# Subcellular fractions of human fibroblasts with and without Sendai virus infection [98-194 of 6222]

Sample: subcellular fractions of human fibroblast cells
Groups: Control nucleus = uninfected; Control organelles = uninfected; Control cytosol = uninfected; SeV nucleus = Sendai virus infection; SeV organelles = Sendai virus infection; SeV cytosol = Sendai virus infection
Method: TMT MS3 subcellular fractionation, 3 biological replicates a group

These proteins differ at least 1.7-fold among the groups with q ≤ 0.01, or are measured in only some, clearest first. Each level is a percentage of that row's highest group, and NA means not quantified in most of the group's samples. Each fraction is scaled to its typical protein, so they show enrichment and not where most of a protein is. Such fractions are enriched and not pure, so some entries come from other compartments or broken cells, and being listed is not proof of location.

| gene | name | Control nucleus | Control organelles | Control cytosol | SeV nucleus | SeV organelles | SeV cytosol |
| --- | --- | --- | --- | --- | --- | --- | --- |
| FNTA | Protein farnesyltransferase/geranylgeranyltransferase type-1 subunit alpha | 11 | 8 | 88 | 11 | 9 | 100 |
| MT1E | Metallothionein-1E | 2 | 3 | 100 | 2 | 4 | 70 |
| AACS | Acetoacetyl-CoA synthetase | 6 | 8 | 84 | 6 | 9 | 100 |
| MLEC | Malectin | 70 | 100 | 9 | 72 | 83 | 8 |
| MAT2A | S-adenosylmethionine synthase isoform type-2 | 14 | 7 | 96 | 13 | 7 | 100 |
| CUTA | Protein CutA | 9 | 10 | 100 | 10 | 11 | 100 |
| JPT1 | Jupiter microtubule associated homolog 1 | 6 | 6 | 100 | 6 | 8 | 77 |
| ADIRF | Adipogenesis regulatory factor | 6 | 7 | 95 | 8 | 7 | 100 |
| UBE2B | Ubiquitin-conjugating enzyme E2 B | 7 | 6 | 86 | 7 | 7 | 100 |
| SGTA | Small glutamine-rich tetratricopeptide repeat-containing protein alpha | 12 | 8 | 100 | 12 | 10 | 97 |
| GNPDA2 | Glucosamine-6-phosphate deaminase 2 | 6 | 6 | 100 | 6 | 7 | 96 |
| NANS | N-acetylneuraminate-9-phosphate synthase | 11 | 6 | 96 | 11 | 7 | 100 |
| PGK1 | Phosphoglycerate kinase 1 | 10 | 8 | 100 | 10 | 9 | 99 |
| GSTM1 | Glutathione S-transferase Mu 1 | 6 | 6 | 96 | 7 | 7 | 100 |
| TXNDC17 | Thioredoxin domain-containing protein 17 | 6 | 4 | 92 | 7 | 4 | 100 |
| MEMO1 | Protein MEMO1 | 6 | 6 | 78 | 8 | 6 | 100 |
| GALK1 | Galactokinase | 10 | 8 | 94 | 11 | 9 | 100 |
| PPM1A | Protein phosphatase 1A | 8 | 9 | 99 | 9 | 11 | 100 |
| GMPPA | Mannose-1-phosphate guanylyltransferase regulatory subunit alpha | 10 | 8 | 100 | 10 | 10 | 96 |
| CPPED1 | Serine/threonine-protein phosphatase CPPED1 | 5 | 6 | 94 | 8 | 6 | 100 |
| AHCY | Adenosylhomocysteinase | 10 | 8 | 89 | 10 | 8 | 100 |
| SCRN1 | Secernin-1 | 5 | 7 | 100 | 6 | 8 | 99 |
| PGK2 | Phosphoglycerate kinase 2 | 12 | 9 | 100 | 12 | 10 | 94 |
| APRT | Adenine phosphoribosyltransferase | 7 | 9 | 94 | 8 | 10 | 100 |
| LDHB | L-lactate dehydrogenase B chain | 8 | 8 | 94 | 9 | 8 | 100 |
| GARS1 | Glycine--tRNA ligase | 9 | 11 | 100 | 9 | 11 | 93 |
| HPRT1 | Hypoxanthine-guanine phosphoribosyltransferase | 6 | 8 | 99 | 6 | 9 | 100 |
| UBA1 | Ubiquitin-like modifier-activating enzyme 1 | 14 | 9 | 96 | 13 | 11 | 100 |
| STMN1 | Stathmin | 7 | 7 | 100 | 8 | 8 | 90 |
| OTUB1 | Ubiquitin thioesterase OTUB1 | 8 | 11 | 98 | 8 | 11 | 100 |
| OPTN | Optineurin | 7 | 10 | 100 | 9 | 12 | 97 |
| ADSS2 | Adenylosuccinate synthetase isozyme 2 | 7 | 9 | 100 | 7 | 9 | 98 |
| CARHSP1 | Calcium-regulated heat-stable protein 1 | 6 | 7 | 87 | 7 | 9 | 100 |
| GALE | UDP-glucose 4-epimerase | 10 | 8 | 85 | 11 | 9 | 100 |
| LZIC | Protein LZIC | 6 | 9 | 100 | 6 | 10 | 95 |
| GSN | Gelsolin | 8 | 12 | 100 | 8 | 13 | 94 |
| RAP1GDS1 | Rap1 GTPase-GDP dissociation stimulator 1 | 7 | 12 | 100 | 8 | 14 | 91 |
| APEH | Acylamino-acid-releasing enzyme | 8 | 7 | 90 | 9 | 8 | 100 |
| CASP3 | Caspase-3 | 6 | 7 | 88 | 7 | 7 | 100 |
| TBCA | Tubulin-specific chaperone A | 7 | 7 | 91 | 7 | 8 | 100 |
| SMAP | Small acidic protein | 11 | 5 | 91 | 10 | 6 | 100 |
| CPNE1 | Copine-1 | 8 | 9 | 100 | 9 | 10 | 97 |
| IMPDH2 | Inosine-5'-monophosphate dehydrogenase 2 | 9 | 7 | 98 | 8 | 9 | 100 |
| DPYSL2 | Dihydropyrimidinase-related protein 2 | 8 | 10 | 100 | 10 | 12 | 88 |
| NUDT1 | Oxidized purine nucleoside triphosphate hydrolase | 5 | 5 | 96 | 6 | 7 | 100 |
| WDR1 | WD repeat-containing protein 1 | 11 | 11 | 96 | 12 | 12 | 100 |
| ADA | Adenosine deaminase | 7 | 9 | 100 | 9 | 12 | 98 |
| ITPA | Inosine triphosphate pyrophosphatase | 7 | 11 | 98 | 7 | 11 | 100 |
| RABEP1 | Rab GTPase-binding effector protein 1 | 9 | 12 | 95 | 9 | 13 | 100 |
| RBBP9 | Serine hydrolase RBBP9 | 7 | 6 | 94 | 8 | 6 | 100 |
| UCHL3 | Ubiquitin carboxyl-terminal hydrolase isozyme L3 | 6 | 6 | 100 | 6 | 7 | 89 |
| GGCT | Gamma-glutamylcyclotransferase | 4 | 7 | 100 | 4 | 8 | 97 |
| LDHA | L-lactate dehydrogenase A chain | 8 | 10 | 96 | 9 | 11 | 100 |
| GRB2 | Growth factor receptor-bound protein 2 | 10 | 12 | 100 | 10 | 13 | 93 |
| C11orf54 | Ester hydrolase C11orf54 | 5 | 6 | 98 | 6 | 8 | 100 |
| UBR7 | Putative E3 ubiquitin-protein ligase UBR7 | 18 | 7 | 79 | 15 | 8 | 100 |
| UAP1 | UDP-N-acetylhexosamine pyrophosphorylase | 9 | 14 | 94 | 9 | 15 | 100 |
| GFPT1 | Glutamine--fructose-6-phosphate aminotransferase [isomerizing] 1 | 9 | 13 | 97 | 10 | 14 | 100 |
| TBCB | Tubulin-folding cofactor B | 8 | 8 | 98 | 9 | 9 | 100 |
| AARS1 | Alanine--tRNA ligase, cytoplasmic | 7 | 9 | 100 | 8 | 9 | 99 |
| NAP1L4 | Nucleosome assembly protein 1-like 4 | 9 | 10 | 100 | 9 | 10 | 94 |
| S100A6 | Protein S100-A6 | 9 | 10 | 100 | 10 | 10 | 93 |
| EML2 | Echinoderm microtubule-associated protein-like 2 | 8 | 7 | 93 | 9 | 8 | 100 |
| CTPS1 | CTP synthase 1 | 9 | 12 | 97 | 10 | 12 | 100 |
| CAP2 | Adenylyl cyclase-associated protein 2 | 8 | 12 | 86 | 9 | 12 | 100 |
| DSTN | Destrin | 9 | 11 | 99 | 10 | 14 | 100 |
| SRM | Spermidine synthase | 9 | 8 | 88 | 8 | 9 | 100 |
| CMBL | Carboxymethylenebutenolidase homolog | 6 | 9 | 96 | 6 | 8 | 100 |
| TUBB1 | Tubulin beta-1 chain | 9 | 9 | 98 | 10 | 11 | 100 |
| NAGK | N-acetyl-D-glucosamine kinase | 8 | 7 | 99 | 8 | 8 | 100 |
| PFAS | Phosphoribosylformylglycinamidine synthase | 9 | 8 | 99 | 9 | 8 | 100 |
| CRK | Adapter molecule crk | 7 | 9 | 94 | 8 | 11 | 100 |
| MTPN | Myotrophin | 6 | 5 | 100 | 6 | 6 | 90 |
| ASNS | Asparagine synthetase [glutamine-hydrolyzing] | 9 | 15 | 100 | 9 | 16 | 98 |
| PYGB | Glycogen phosphorylase, brain form | 7 | 13 | 95 | 8 | 11 | 100 |
| GBE1 | 1,4-alpha-glucan-branching enzyme | 6 | 8 | 92 | 7 | 7 | 100 |
| SSB | Lupus La protein | 48 | 8 | 89 | 41 | 8 | 100 |
| NRBP1 | Nuclear receptor-binding protein | 8 | 15 | 100 | 9 | 17 | 94 |
| TPM4 | Tropomyosin alpha-4 chain | 14 | 10 | 100 | 13 | 12 | 100 |
| BCAT1 | Branched-chain-amino-acid aminotransferase, cytosolic | 7 | 6 | 98 | 8 | 7 | 100 |
| LAP3 | Cytosol aminopeptidase | 10 | 12 | 85 | 11 | 13 | 100 |
| ABHD14B | Putative protein-lysine deacylase ABHD14B | 6 | 10 | 87 | 6 | 11 | 100 |
| ZPR1 | Zinc finger protein ZPR1 | 9 | 13 | 96 | 10 | 14 | 100 |
| SERPINB1 | Leukocyte elastase inhibitor | 8 | 11 | 99 | 8 | 13 | 100 |
| LCMT1 | Leucine carboxyl methyltransferase 1 | 7 | 11 | 86 | 7 | 11 | 100 |
| TUBB | Tubulin beta chain | 8 | 8 | 96 | 10 | 10 | 100 |
| SERPINB6 | Serpin B6 | 8 | 10 | 100 | 10 | 11 | 100 |
| CAPNS1 | Calpain small subunit 1 | 9 | 13 | 93 | 8 | 12 | 100 |
| NR2C2AP | Nuclear receptor 2C2-associated protein | 7 | 8 | 93 | 8 | 10 | 100 |
| ATE1 | Arginyl-tRNA--protein transferase 1 | 13 | 7 | 81 | 12 | 8 | 100 |
| DPYSL3 | Dihydropyrimidinase-related protein 3 | 10 | 14 | 100 | 11 | 16 | 97 |
| BPGM | Bisphosphoglycerate mutase | 6 | 8 | 88 | 7 | 9 | 100 |
| L3HYPDH | Trans-3-hydroxy-L-proline dehydratase | 7 | 10 | 90 | 8 | 11 | 100 |
| TFG | Protein TFG | 9 | 15 | 100 | 10 | 14 | 100 |
| GMPR2 | GMP reductase 2 | 8 | 8 | 86 | 9 | 9 | 100 |
| PLP2 | Proteolipid protein 2 | 56 | 100 | 5 | 57 | 86 | 3 |
| CZIB | CXXC motif containing zinc binding protein | 6 | 8 | 100 | 7 | 10 | 85 |